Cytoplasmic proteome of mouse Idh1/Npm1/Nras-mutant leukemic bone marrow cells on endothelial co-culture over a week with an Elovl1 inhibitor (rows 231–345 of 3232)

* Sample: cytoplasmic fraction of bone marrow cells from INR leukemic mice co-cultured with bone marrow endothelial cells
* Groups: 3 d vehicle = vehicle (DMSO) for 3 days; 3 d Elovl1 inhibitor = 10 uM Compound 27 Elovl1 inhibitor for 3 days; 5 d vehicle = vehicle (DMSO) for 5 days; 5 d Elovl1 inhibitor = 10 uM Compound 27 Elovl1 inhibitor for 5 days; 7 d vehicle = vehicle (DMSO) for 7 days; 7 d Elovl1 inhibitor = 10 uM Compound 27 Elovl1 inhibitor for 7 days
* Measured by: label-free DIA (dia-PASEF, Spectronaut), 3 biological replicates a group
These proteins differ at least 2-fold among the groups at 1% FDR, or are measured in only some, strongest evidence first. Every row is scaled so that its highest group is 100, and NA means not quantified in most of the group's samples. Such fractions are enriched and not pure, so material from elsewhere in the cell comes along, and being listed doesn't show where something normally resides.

* Aurkb Aurora kinase B [O70126]  3 d vehicle = 84, 3 d Elovl1 inhibitor = 100, 5 d vehicle = 54, 5 d Elovl1 inhibitor = 47, 7 d vehicle = 27, 7 d Elovl1 inhibitor = 17
* Tlr2 Toll-like receptor 2 [Q9QUN7]  3 d vehicle = 13, 3 d Elovl1 inhibitor = 18, 5 d vehicle = 31, 5 d Elovl1 inhibitor = 86, 7 d vehicle = 68, 7 d Elovl1 inhibitor = 100
* Gk Glycerol kinase [Q64516]  3 d vehicle = 25, 3 d Elovl1 inhibitor = 28, 5 d vehicle = 43, 5 d Elovl1 inhibitor = 65, 7 d vehicle = 78, 7 d Elovl1 inhibitor = 100
* Nop14 Nucleolar protein 14 [Q8R3N1]  3 d vehicle = 100, 3 d Elovl1 inhibitor = 99, 5 d vehicle = 62, 5 d Elovl1 inhibitor = 42, 7 d vehicle = 35, 7 d Elovl1 inhibitor = 21
* Snrnp70 U1 small nuclear ribonucleoprotein 70 kDa [Q62376]  3 d vehicle = 100, 3 d Elovl1 inhibitor = 86, 5 d vehicle = 85, 5 d Elovl1 inhibitor = 56, 7 d vehicle = 37, 7 d Elovl1 inhibitor = 20
* Nlrp3 NACHT, LRR and PYD domains-containing protein 3 [Q8R4B8]  3 d vehicle = 20, 3 d Elovl1 inhibitor = 34, 5 d vehicle = 48, 5 d Elovl1 inhibitor = 100, 7 d vehicle = 77, 7 d Elovl1 inhibitor = 82
* Mcm6 DNA replication licensing factor MCM6 [P97311]  3 d vehicle = 100, 3 d Elovl1 inhibitor = 86, 5 d vehicle = 68, 5 d Elovl1 inhibitor = 46, 7 d vehicle = 43, 7 d Elovl1 inhibitor = 23
* Gnpda1 Glucosamine-6-phosphate deaminase 1 [O88958]  3 d vehicle = 23, 3 d Elovl1 inhibitor = 32, 5 d vehicle = 36, 5 d Elovl1 inhibitor = 65, 7 d vehicle = 71, 7 d Elovl1 inhibitor = 100
* Prdx1 Peroxiredoxin-1 [P35700]  3 d vehicle = 24, 3 d Elovl1 inhibitor = 21, 5 d vehicle = 27, 5 d Elovl1 inhibitor = 50, 7 d vehicle = 43, 7 d Elovl1 inhibitor = 100
* Nolc1 Nucleolar and coiled-body phosphoprotein 1 [E9Q5C9]  3 d vehicle = 100, 3 d Elovl1 inhibitor = 85, 5 d vehicle = 50, 5 d Elovl1 inhibitor = 42, 7 d vehicle = 27, 7 d Elovl1 inhibitor = 19
* Acp2 Lysosomal acid phosphatase [P24638]  3 d vehicle = 16, 3 d Elovl1 inhibitor = 32, 5 d vehicle = 35, 5 d Elovl1 inhibitor = 83, 7 d vehicle = 51, 7 d Elovl1 inhibitor = 100
* Ldb1 LIM domain-binding protein 1 [P70662]  3 d vehicle = 100, 3 d Elovl1 inhibitor = 80, 5 d vehicle = 55, 5 d Elovl1 inhibitor = 42, 7 d vehicle = 28, 7 d Elovl1 inhibitor = 18
* Hpx Hemopexin [Q91X72]  3 d vehicle = 10, 3 d Elovl1 inhibitor = 11, 5 d vehicle = 12, 5 d Elovl1 inhibitor = 36, 7 d vehicle = 32, 7 d Elovl1 inhibitor = 100
* Fbln2 Fibulin-2 [P37889]  3 d vehicle = 17, 3 d Elovl1 inhibitor = 36, 5 d vehicle = 42, 5 d Elovl1 inhibitor = 100, 7 d vehicle = 42, 7 d Elovl1 inhibitor = 91
* Cnn3 Calponin-3 [Q9DAW9]  3 d vehicle = 100, 3 d Elovl1 inhibitor = 86, 5 d vehicle = 68, 5 d Elovl1 inhibitor = 49, 7 d vehicle = 39, 7 d Elovl1 inhibitor = 21
* Rtl5 Retrotransposon Gag-like protein 5 [Q5DTT4]  3 d vehicle = 11, 3 d Elovl1 inhibitor = 17, 5 d vehicle = 29, 5 d Elovl1 inhibitor = 26, 7 d vehicle = 100, 7 d Elovl1 inhibitor = 66
* Gabpb1 GA-binding protein subunit beta-1 [Q00420]  3 d vehicle = 100, 3 d Elovl1 inhibitor = 81, 5 d vehicle = 68, 5 d Elovl1 inhibitor = 49, 7 d vehicle = 33, 7 d Elovl1 inhibitor = 21
* Gbe1 1,4-alpha-glucan-branching enzyme [Q9D6Y9]  3 d vehicle = 23, 3 d Elovl1 inhibitor = 23, 5 d vehicle = 55, 5 d Elovl1 inhibitor = 60, 7 d vehicle = 95, 7 d Elovl1 inhibitor = 100
* Mcm2 DNA replication licensing factor MCM2 [P97310]  3 d vehicle = 100, 3 d Elovl1 inhibitor = 81, 5 d vehicle = 67, 5 d Elovl1 inhibitor = 46, 7 d vehicle = 41, 7 d Elovl1 inhibitor = 22
* Runx1 Runt-related transcription factor 1 [Q03347]  3 d vehicle = 100, 3 d Elovl1 inhibitor = 71, 5 d vehicle = 30, 5 d Elovl1 inhibitor = 33, 7 d vehicle = 15, 7 d Elovl1 inhibitor = 15
* Lpxn Leupaxin [Q99N69]  3 d vehicle = 18, 3 d Elovl1 inhibitor = 26, 5 d vehicle = 24, 5 d Elovl1 inhibitor = 76, 7 d vehicle = 51, 7 d Elovl1 inhibitor = 100
* Fgr Tyrosine-protein kinase Fgr [P14234]  3 d vehicle = 8, 3 d Elovl1 inhibitor = 11, 5 d vehicle = 21, 5 d Elovl1 inhibitor = 50, 7 d vehicle = 84, 7 d Elovl1 inhibitor = 100
* Ncapd2 Condensin complex subunit 1 [Q8K2Z4]  3 d vehicle = 100, 3 d Elovl1 inhibitor = 85, 5 d vehicle = 70, 5 d Elovl1 inhibitor = 53, 7 d vehicle = 37, 7 d Elovl1 inhibitor = 25
* Hnrnpa1 Heterogeneous nuclear ribonucleoprotein A1 [P49312]  3 d vehicle = 83, 3 d Elovl1 inhibitor = 100, 5 d vehicle = 43, 5 d Elovl1 inhibitor = 52, 7 d vehicle = 27, 7 d Elovl1 inhibitor = 19
* Chd8 Chromodomain-helicase-DNA-binding protein 8 [Q09XV5]  3 d vehicle = 100, 3 d Elovl1 inhibitor = 88, 5 d vehicle = 50, 5 d Elovl1 inhibitor = 49, 7 d vehicle = 24, 7 d Elovl1 inhibitor = 20
* Runx3 Runt-related transcription factor 3 [Q64131]  3 d vehicle = 100, 3 d Elovl1 inhibitor = 91, 5 d vehicle = 21, 5 d Elovl1 inhibitor = 24, 7 d vehicle = 15, 7 d Elovl1 inhibitor = 21
* Aurka Aurora kinase A [P97477]  3 d vehicle = 83, 3 d Elovl1 inhibitor = 100, 5 d vehicle = 49, 5 d Elovl1 inhibitor = 47, 7 d vehicle = 26, 7 d Elovl1 inhibitor = 17
* Sfswap Splicing factor, suppressor of white-apricot homolog [Q3USH5]  3 d vehicle = 100, 3 d Elovl1 inhibitor = 87, 5 d vehicle = 62, 5 d Elovl1 inhibitor = 49, 7 d vehicle = 34, 7 d Elovl1 inhibitor = 20
* Marcksl1 MARCKS-related protein [P28667]  3 d vehicle = 25, 3 d Elovl1 inhibitor = 30, 5 d vehicle = 26, 5 d Elovl1 inhibitor = 70, 7 d vehicle = 55, 7 d Elovl1 inhibitor = 100
* Ube2t Ubiquitin-conjugating enzyme E2 T [Q9CQ37]  3 d vehicle = 95, 3 d Elovl1 inhibitor = 100, 5 d vehicle = 50, 5 d Elovl1 inhibitor = 50, 7 d vehicle = 29, 7 d Elovl1 inhibitor = 18
* Kif15 Kinesin-like protein KIF15 [Q6P9L6]  3 d vehicle = 100, 3 d Elovl1 inhibitor = 94, 5 d vehicle = 58, 5 d Elovl1 inhibitor = 53, 7 d vehicle = 39, 7 d Elovl1 inhibitor = 22
* Igsf6 Immunoglobulin superfamily member 6 [P0C6B7]  3 d vehicle = 16, 3 d Elovl1 inhibitor = 16, 5 d vehicle = 37, 5 d Elovl1 inhibitor = 66, 7 d vehicle = 76, 7 d Elovl1 inhibitor = 100
* Slfn2 Schlafen family member 2 [Q9Z0I6]  3 d vehicle = 19, 3 d Elovl1 inhibitor = 39, 5 d vehicle = 32, 5 d Elovl1 inhibitor = 100, 7 d vehicle = 56, 7 d Elovl1 inhibitor = 76
* Cdca8 Borealin [Q8BHX3]  3 d vehicle = 100, 3 d Elovl1 inhibitor = 86, 5 d vehicle = 76, 5 d Elovl1 inhibitor = 46, 7 d vehicle = 37, 7 d Elovl1 inhibitor = 17
* Abhd5 1-acylglycerol-3-phosphate O-acyltransferase ABHD5 [Q9DBL9]  3 d vehicle = 24, 3 d Elovl1 inhibitor = 29, 5 d vehicle = 44, 5 d Elovl1 inhibitor = 66, 7 d vehicle = 100, 7 d Elovl1 inhibitor = 76
* Kiaa0513 Uncharacterized protein KIAA0513 [Q8R0A7]  3 d vehicle = 19, 3 d Elovl1 inhibitor = 32, 5 d vehicle = 33, 5 d Elovl1 inhibitor = 86, 7 d vehicle = 78, 7 d Elovl1 inhibitor = 100
* Gins1 DNA replication complex GINS protein PSF1 [Q9CZ15]  3 d vehicle = 100, 3 d Elovl1 inhibitor = 79, 5 d vehicle = 70, 5 d Elovl1 inhibitor = 44, 7 d vehicle = 44, 7 d Elovl1 inhibitor = 23
* Ckmt1 Creatine kinase U-type, mitochondrial [P30275]  3 d vehicle = 13, 3 d Elovl1 inhibitor = 18, 5 d vehicle = 18, 5 d Elovl1 inhibitor = 55, 7 d vehicle = 31, 7 d Elovl1 inhibitor = 100
* Sphk2 Sphingosine kinase 2 [Q9JIA7]  3 d vehicle = 25, 3 d Elovl1 inhibitor = 25, 5 d vehicle = 49, 5 d Elovl1 inhibitor = 75, 7 d vehicle = 98, 7 d Elovl1 inhibitor = 100
* Knstrn Small kinetochore-associated protein [Q9D9Z1]  3 d vehicle = 100, 3 d Elovl1 inhibitor = 86, 5 d vehicle = 53, 5 d Elovl1 inhibitor = 39, 7 d vehicle = 31, 7 d Elovl1 inhibitor = 17
* Myb Transcriptional activator Myb [P06876]  3 d vehicle = 100, 3 d Elovl1 inhibitor = 58, 5 d vehicle = 30, 5 d Elovl1 inhibitor = 19, 7 d vehicle = 15, 7 d Elovl1 inhibitor = NA
* Akr1a1 Aldo-keto reductase family 1 member A1 [Q9JII6]  3 d vehicle = 25, 3 d Elovl1 inhibitor = 21, 5 d vehicle = 32, 5 d Elovl1 inhibitor = 52, 7 d vehicle = 50, 7 d Elovl1 inhibitor = 100
* Xpc DNA repair protein complementing XP-C cells homolog [P51612]  3 d vehicle = 100, 3 d Elovl1 inhibitor = 90, 5 d vehicle = 44, 5 d Elovl1 inhibitor = 34, 7 d vehicle = 30, 7 d Elovl1 inhibitor = 19
* Trpv2 Transient receptor potential cation channel subfamily V member 2 [Q9WTR1]  3 d vehicle = 14, 3 d Elovl1 inhibitor = 21, 5 d vehicle = 24, 5 d Elovl1 inhibitor = 58, 7 d vehicle = 56, 7 d Elovl1 inhibitor = 100
* S100a4 Protein S100-A4 [P07091]  3 d vehicle = 19, 3 d Elovl1 inhibitor = 19, 5 d vehicle = 29, 5 d Elovl1 inhibitor = 59, 7 d vehicle = 52, 7 d Elovl1 inhibitor = 100
* Mcm5 DNA replication licensing factor MCM5 [P49718]  3 d vehicle = 100, 3 d Elovl1 inhibitor = 83, 5 d vehicle = 67, 5 d Elovl1 inhibitor = 46, 7 d vehicle = 40, 7 d Elovl1 inhibitor = 24
* Oasl2 2'-5'-oligoadenylate synthase-like protein 2 [Q9Z2F2]  3 d vehicle = 37, 3 d Elovl1 inhibitor = 66, 5 d vehicle = 22, 5 d Elovl1 inhibitor = 100, 7 d vehicle = 32, 7 d Elovl1 inhibitor = 87
* Brip1 Fanconi anemia group J protein homolog [Q5SXJ3]  3 d vehicle = 100, 3 d Elovl1 inhibitor = 80, 5 d vehicle = 59, 5 d Elovl1 inhibitor = 41, 7 d vehicle = 30, 7 d Elovl1 inhibitor = 19
* Obi1 ORC ubiquitin ligase 1 [Q8K2Y0]  3 d vehicle = 100, 3 d Elovl1 inhibitor = 83, 5 d vehicle = 63, 5 d Elovl1 inhibitor = 40, 7 d vehicle = 34, 7 d Elovl1 inhibitor = 22
* Fbp1 Fructose-1,6-bisphosphatase 1 [Q9QXD6]  3 d vehicle = 84, 3 d Elovl1 inhibitor = 51, 5 d vehicle = 100, 5 d Elovl1 inhibitor = 29, 7 d vehicle = 94, 7 d Elovl1 inhibitor = 22
* Akirin2 Akirin-2 [B1AXD8]  3 d vehicle = 100, 3 d Elovl1 inhibitor = 92, 5 d vehicle = 58, 5 d Elovl1 inhibitor = 46, 7 d vehicle = 33, 7 d Elovl1 inhibitor = 21
* Gba1 Lysosomal acid glucosylceramidase [P17439]  3 d vehicle = 20, 3 d Elovl1 inhibitor = 38, 5 d vehicle = 29, 5 d Elovl1 inhibitor = 70, 7 d vehicle = 52, 7 d Elovl1 inhibitor = 100
* Lbp Lipopolysaccharide-binding protein [Q61805]  3 d vehicle = 19, 3 d Elovl1 inhibitor = 32, 5 d vehicle = 49, 5 d Elovl1 inhibitor = 88, 7 d vehicle = 100, 7 d Elovl1 inhibitor = 80
* Asah1 Acid ceramidase [Q9WV54]  3 d vehicle = 17, 3 d Elovl1 inhibitor = 32, 5 d vehicle = 36, 5 d Elovl1 inhibitor = 70, 7 d vehicle = 60, 7 d Elovl1 inhibitor = 100
* Atg7 Ubiquitin-like modifier-activating enzyme ATG7 [Q9D906]  3 d vehicle = 27, 3 d Elovl1 inhibitor = 27, 5 d vehicle = 47, 5 d Elovl1 inhibitor = 62, 7 d vehicle = 81, 7 d Elovl1 inhibitor = 100
* Suz12 Polycomb protein Suz12 [Q80U70]  3 d vehicle = 100, 3 d Elovl1 inhibitor = 88, 5 d vehicle = 37, 5 d Elovl1 inhibitor = 38, 7 d vehicle = 19, 7 d Elovl1 inhibitor = 18
* Lancl1 Glutathione S-transferase LANCL1 [O89112]  3 d vehicle = 33, 3 d Elovl1 inhibitor = 26, 5 d vehicle = 61, 5 d Elovl1 inhibitor = 38, 7 d vehicle = 100, 7 d Elovl1 inhibitor = 67
* Smc2 Structural maintenance of chromosomes protein 2 [Q8CG48]  3 d vehicle = 100, 3 d Elovl1 inhibitor = 79, 5 d vehicle = 73, 5 d Elovl1 inhibitor = 51, 7 d vehicle = 42, 7 d Elovl1 inhibitor = 26
* Rad50 DNA repair protein RAD50 [P70388]  3 d vehicle = 100, 3 d Elovl1 inhibitor = 90, 5 d vehicle = 46, 5 d Elovl1 inhibitor = 38, 7 d vehicle = 30, 7 d Elovl1 inhibitor = 21
* Rbm10 RNA-binding protein 10 [Q99KG3]  3 d vehicle = 100, 3 d Elovl1 inhibitor = 81, 5 d vehicle = 61, 5 d Elovl1 inhibitor = 44, 7 d vehicle = 30, 7 d Elovl1 inhibitor = 20
* Nbn Nibrin [Q9R207]  3 d vehicle = 100, 3 d Elovl1 inhibitor = 80, 5 d vehicle = 31, 5 d Elovl1 inhibitor = 32, 7 d vehicle = 19, 7 d Elovl1 inhibitor = 19
* Espl1 Separin [P60330]  3 d vehicle = 99, 3 d Elovl1 inhibitor = 100, 5 d vehicle = 50, 5 d Elovl1 inhibitor = 55, 7 d vehicle = 31, 7 d Elovl1 inhibitor = 19
* Spc24 Kinetochore protein Spc24 [Q9D083]  3 d vehicle = 100, 3 d Elovl1 inhibitor = 91, 5 d vehicle = 48, 5 d Elovl1 inhibitor = 40, 7 d vehicle = 24, 7 d Elovl1 inhibitor = 19
* Hnrnpa3 Heterogeneous nuclear ribonucleoprotein A3 [Q8BG05]  3 d vehicle = 86, 3 d Elovl1 inhibitor = 100, 5 d vehicle = 43, 5 d Elovl1 inhibitor = 51, 7 d vehicle = 23, 7 d Elovl1 inhibitor = 20
* Elmo2 Engulfment and cell motility protein 2 [Q8BHL5]  3 d vehicle = 27, 3 d Elovl1 inhibitor = 28, 5 d vehicle = 54, 5 d Elovl1 inhibitor = 64, 7 d vehicle = 100, 7 d Elovl1 inhibitor = 98
* Cip2a Protein CIP2A [Q8BWY9]  3 d vehicle = 100, 3 d Elovl1 inhibitor = 93, 5 d vehicle = 79, 5 d Elovl1 inhibitor = 61, 7 d vehicle = 45, 7 d Elovl1 inhibitor = 24
* Atp6v1g1 V-type proton ATPase subunit G 1 [Q9CR51]  3 d vehicle = 28, 3 d Elovl1 inhibitor = 25, 5 d vehicle = 50, 5 d Elovl1 inhibitor = 62, 7 d vehicle = 83, 7 d Elovl1 inhibitor = 100
* Mvp Major vault protein [Q9EQK5]  3 d vehicle = 23, 3 d Elovl1 inhibitor = 25, 5 d vehicle = 35, 5 d Elovl1 inhibitor = 64, 7 d vehicle = 62, 7 d Elovl1 inhibitor = 100
* Irf2bp1 Interferon regulatory factor 2-binding protein 1 [Q8R3Y8]  3 d vehicle = 100, 3 d Elovl1 inhibitor = 70, 5 d vehicle = 57, 5 d Elovl1 inhibitor = 39, 7 d vehicle = 30, 7 d Elovl1 inhibitor = 21
* Rnf149 E3 ubiquitin-protein ligase RNF149 [Q3U2C5]  3 d vehicle = 19, 3 d Elovl1 inhibitor = 25, 5 d vehicle = 21, 5 d Elovl1 inhibitor = 49, 7 d vehicle = 41, 7 d Elovl1 inhibitor = 100
* Cdh17 Cadherin-17 [Q9R100]  3 d vehicle = 100, 3 d Elovl1 inhibitor = 98, 5 d vehicle = 37, 5 d Elovl1 inhibitor = 43, 7 d vehicle = 21, 7 d Elovl1 inhibitor = 21
* Jade3 Protein Jade-3 [Q6IE82]  3 d vehicle = 100, 3 d Elovl1 inhibitor = 88, 5 d vehicle = 56, 5 d Elovl1 inhibitor = 50, 7 d vehicle = 32, 7 d Elovl1 inhibitor = 18
* Utp25 U3 small nucleolar RNA-associated protein 25 homolog [Q8BTT6]  3 d vehicle = 100, 3 d Elovl1 inhibitor = 94, 5 d vehicle = 53, 5 d Elovl1 inhibitor = 43, 7 d vehicle = 31, 7 d Elovl1 inhibitor = 24
* Marcks Myristoylated alanine-rich C-kinase substrate [P26645]  3 d vehicle = 12, 3 d Elovl1 inhibitor = 24, 5 d vehicle = 16, 5 d Elovl1 inhibitor = 58, 7 d vehicle = 32, 7 d Elovl1 inhibitor = 100
* Atp6v1c1 V-type proton ATPase subunit C 1 [Q9Z1G3]  3 d vehicle = 27, 3 d Elovl1 inhibitor = 27, 5 d vehicle = 38, 5 d Elovl1 inhibitor = 55, 7 d vehicle = 67, 7 d Elovl1 inhibitor = 100
* Mcm3 DNA replication licensing factor MCM3 [P25206]  3 d vehicle = 100, 3 d Elovl1 inhibitor = 81, 5 d vehicle = 67, 5 d Elovl1 inhibitor = 45, 7 d vehicle = 42, 7 d Elovl1 inhibitor = 25
* Cdca3 Cell division cycle-associated protein 3 [Q99M54]  3 d vehicle = 100, 3 d Elovl1 inhibitor = 66, 5 d vehicle = 49, 5 d Elovl1 inhibitor = 43, 7 d vehicle = 22, 7 d Elovl1 inhibitor = 14
* Racgap1 Rac GTPase-activating protein 1 [Q9WVM1]  3 d vehicle = 100, 3 d Elovl1 inhibitor = 85, 5 d vehicle = 54, 5 d Elovl1 inhibitor = 45, 7 d vehicle = 27, 7 d Elovl1 inhibitor = 21
* Mcm4 DNA replication licensing factor MCM4 [P49717]  3 d vehicle = 100, 3 d Elovl1 inhibitor = 91, 5 d vehicle = 72, 5 d Elovl1 inhibitor = 49, 7 d vehicle = 44, 7 d Elovl1 inhibitor = 25
* Ivns1abp Influenza virus NS1A-binding protein homolog [Q920Q8]  3 d vehicle = 100, 3 d Elovl1 inhibitor = 89, 5 d vehicle = 58, 5 d Elovl1 inhibitor = 44, 7 d vehicle = 36, 7 d Elovl1 inhibitor = 23
* Rad51c DNA repair protein RAD51 homolog 3 [Q924H5]  3 d vehicle = 100, 3 d Elovl1 inhibitor = 81, 5 d vehicle = 76, 5 d Elovl1 inhibitor = 39, 7 d vehicle = 43, 7 d Elovl1 inhibitor = 22
* Gmnn Geminin [O88513]  3 d vehicle = 100, 3 d Elovl1 inhibitor = 97, 5 d vehicle = 38, 5 d Elovl1 inhibitor = 53, 7 d vehicle = 24, 7 d Elovl1 inhibitor = 21
* Cd33 Myeloid cell surface antigen CD33 [Q63994]  3 d vehicle = 19, 3 d Elovl1 inhibitor = 31, 5 d vehicle = 35, 5 d Elovl1 inhibitor = 100, 7 d vehicle = 54, 7 d Elovl1 inhibitor = 81
* Ikzf1 DNA-binding protein Ikaros [Q03267]  3 d vehicle = 74, 3 d Elovl1 inhibitor = 100, 5 d vehicle = 32, 5 d Elovl1 inhibitor = 51, 7 d vehicle = 21, 7 d Elovl1 inhibitor = 20
* Ptprj Receptor-type tyrosine-protein phosphatase eta [Q64455]  3 d vehicle = 18, 3 d Elovl1 inhibitor = 29, 5 d vehicle = 24, 5 d Elovl1 inhibitor = 69, 7 d vehicle = 53, 7 d Elovl1 inhibitor = 100
* Rasgrp4 RAS guanyl-releasing protein 4 [Q8BTM9]  3 d vehicle = 21, 3 d Elovl1 inhibitor = 23, 5 d vehicle = 43, 5 d Elovl1 inhibitor = 57, 7 d vehicle = 100, 7 d Elovl1 inhibitor = 76
* Plek Pleckstrin [Q9JHK5]  3 d vehicle = 27, 3 d Elovl1 inhibitor = 38, 5 d vehicle = 35, 5 d Elovl1 inhibitor = 79, 7 d vehicle = 80, 7 d Elovl1 inhibitor = 100
* Msh6 DNA mismatch repair protein Msh6 [P54276]  3 d vehicle = 100, 3 d Elovl1 inhibitor = 73, 5 d vehicle = 79, 5 d Elovl1 inhibitor = 38, 7 d vehicle = 48, 7 d Elovl1 inhibitor = 25
* Smarcb1 SWI/SNF-related matrix-associated actin-dependent regulator of chromatin subfamily B member 1 [Q9Z0H3]  3 d vehicle = 100, 3 d Elovl1 inhibitor = 95, 5 d vehicle = 25, 5 d Elovl1 inhibitor = 36, 7 d vehicle = 16, 7 d Elovl1 inhibitor = 22
* Srek1 Splicing regulatory glutamine/lysine-rich protein 1 [Q8BZX4]  3 d vehicle = 100, 3 d Elovl1 inhibitor = 89, 5 d vehicle = 61, 5 d Elovl1 inhibitor = 46, 7 d vehicle = 23, 7 d Elovl1 inhibitor = 19
* Smarca4 SWI/SNF-related matrix-associated actin-dependent regulator of chromatin subfamily A member 4 [Q3TKT4]  3 d vehicle = 100, 3 d Elovl1 inhibitor = 99, 5 d vehicle = 26, 5 d Elovl1 inhibitor = 34, 7 d vehicle = 15, 7 d Elovl1 inhibitor = 19
* Tnfaip2 Tumor necrosis factor alpha-induced protein 2 [Q61333]  3 d vehicle = 25, 3 d Elovl1 inhibitor = 27, 5 d vehicle = 37, 5 d Elovl1 inhibitor = 72, 7 d vehicle = 69, 7 d Elovl1 inhibitor = 100
* Myo1f Unconventional myosin-If [P70248]  3 d vehicle = 27, 3 d Elovl1 inhibitor = 25, 5 d vehicle = 41, 5 d Elovl1 inhibitor = 59, 7 d vehicle = 75, 7 d Elovl1 inhibitor = 100
* Rasgrp2 RAS guanyl-releasing protein 2 [Q9QUG9]  3 d vehicle = 100, 3 d Elovl1 inhibitor = 74, 5 d vehicle = 93, 5 d Elovl1 inhibitor = 51, 7 d vehicle = 64, 7 d Elovl1 inhibitor = 25
* Cbfa2t3 Protein CBFA2T3 [O54972]  3 d vehicle = 100, 3 d Elovl1 inhibitor = 85, 5 d vehicle = 43, 5 d Elovl1 inhibitor = 43, 7 d vehicle = 18, 7 d Elovl1 inhibitor = 20
* Galns N-acetylgalactosamine-6-sulfatase [Q571E4]  3 d vehicle = 18, 3 d Elovl1 inhibitor = 23, 5 d vehicle = 56, 5 d Elovl1 inhibitor = 61, 7 d vehicle = 100, 7 d Elovl1 inhibitor = 90
* Muc13 Mucin-13 [P19467]  3 d vehicle = 67, 3 d Elovl1 inhibitor = 37, 5 d vehicle = 100, 5 d Elovl1 inhibitor = 29, 7 d vehicle = 66, 7 d Elovl1 inhibitor = 17
* Ube2c Ubiquitin-conjugating enzyme E2 C [Q9D1C1]  3 d vehicle = 76, 3 d Elovl1 inhibitor = 100, 5 d vehicle = 48, 5 d Elovl1 inhibitor = 50, 7 d vehicle = 30, 7 d Elovl1 inhibitor = 18
* Hmces Abasic site processing protein HMCES [Q8R1M0]  3 d vehicle = 100, 3 d Elovl1 inhibitor = 66, 5 d vehicle = 47, 5 d Elovl1 inhibitor = 22, 7 d vehicle = 22, 7 d Elovl1 inhibitor = 19
* Cd200r5 Cell surface glycoprotein CD200 receptor 5 [Q8BTP3]  3 d vehicle = 16, 3 d Elovl1 inhibitor = 12, 5 d vehicle = 23, 5 d Elovl1 inhibitor = 42, 7 d vehicle = 37, 7 d Elovl1 inhibitor = 100
* Ctsc Dipeptidyl peptidase 1 [P97821]  3 d vehicle = 18, 3 d Elovl1 inhibitor = 32, 5 d vehicle = 44, 5 d Elovl1 inhibitor = 66, 7 d vehicle = 96, 7 d Elovl1 inhibitor = 100
* Smc4 Structural maintenance of chromosomes protein 4 [Q8CG47]  3 d vehicle = 100, 3 d Elovl1 inhibitor = 78, 5 d vehicle = 71, 5 d Elovl1 inhibitor = 50, 7 d vehicle = 40, 7 d Elovl1 inhibitor = 25
* Gys1 Glycogen [starch] synthase, muscle [Q9Z1E4]  3 d vehicle = 26, 3 d Elovl1 inhibitor = 26, 5 d vehicle = 64, 5 d Elovl1 inhibitor = 57, 7 d vehicle = 100, 7 d Elovl1 inhibitor = 85
* Rfc4 Replication factor C subunit 4 [Q99J62]  3 d vehicle = 100, 3 d Elovl1 inhibitor = 79, 5 d vehicle = 75, 5 d Elovl1 inhibitor = 42, 7 d vehicle = 45, 7 d Elovl1 inhibitor = 26
* Sh2d5 SH2 domain-containing protein 5 [Q8JZW5]  3 d vehicle = 100, 3 d Elovl1 inhibitor = 75, 5 d vehicle = 80, 5 d Elovl1 inhibitor = 41, 7 d vehicle = 48, 7 d Elovl1 inhibitor = 25
* Anxa1 Annexin A1 [P10107]  3 d vehicle = 24, 3 d Elovl1 inhibitor = 23, 5 d vehicle = 46, 5 d Elovl1 inhibitor = 62, 7 d vehicle = 95, 7 d Elovl1 inhibitor = 100
* Abi3 ABI gene family member 3 [Q8BYZ1]  3 d vehicle = 26, 3 d Elovl1 inhibitor = 26, 5 d vehicle = 41, 5 d Elovl1 inhibitor = 62, 7 d vehicle = 65, 7 d Elovl1 inhibitor = 100
* Ugp2 UTP--glucose-1-phosphate uridylyltransferase [Q91ZJ5]  3 d vehicle = 29, 3 d Elovl1 inhibitor = 29, 5 d vehicle = 57, 5 d Elovl1 inhibitor = 68, 7 d vehicle = 100, 7 d Elovl1 inhibitor = 98
* Parp1 Poly [ADP-ribose] polymerase 1 [P11103]  3 d vehicle = 100, 3 d Elovl1 inhibitor = 67, 5 d vehicle = 57, 5 d Elovl1 inhibitor = 33, 7 d vehicle = 30, 7 d Elovl1 inhibitor = 20
* Plau Urokinase-type plasminogen activator [P06869]  3 d vehicle = 18, 3 d Elovl1 inhibitor = 27, 5 d vehicle = 24, 5 d Elovl1 inhibitor = 79, 7 d vehicle = 57, 7 d Elovl1 inhibitor = 100
* Cd180 CD180 antigen [Q62192]  3 d vehicle = 22, 3 d Elovl1 inhibitor = 32, 5 d vehicle = 20, 5 d Elovl1 inhibitor = 59, 7 d vehicle = 39, 7 d Elovl1 inhibitor = 100
* Smarce1 SWI/SNF-related matrix-associated actin-dependent regulator of chromatin subfamily E member 1 [O54941]  3 d vehicle = 97, 3 d Elovl1 inhibitor = 100, 5 d vehicle = 32, 5 d Elovl1 inhibitor = 37, 7 d vehicle = 18, 7 d Elovl1 inhibitor = 18
* Ccna2 Cyclin-A2 [P51943]  3 d vehicle = 100, 3 d Elovl1 inhibitor = 88, 5 d vehicle = 53, 5 d Elovl1 inhibitor = 48, 7 d vehicle = 18, 7 d Elovl1 inhibitor = 17
* Dhx9 ATP-dependent RNA helicase A [O70133]  3 d vehicle = 98, 3 d Elovl1 inhibitor = 100, 5 d vehicle = 30, 5 d Elovl1 inhibitor = 37, 7 d vehicle = 22, 7 d Elovl1 inhibitor = 20
* Kpna2 Importin subunit alpha-1 [P52293]  3 d vehicle = 79, 3 d Elovl1 inhibitor = 100, 5 d vehicle = 36, 5 d Elovl1 inhibitor = 62, 7 d vehicle = 27, 7 d Elovl1 inhibitor = 24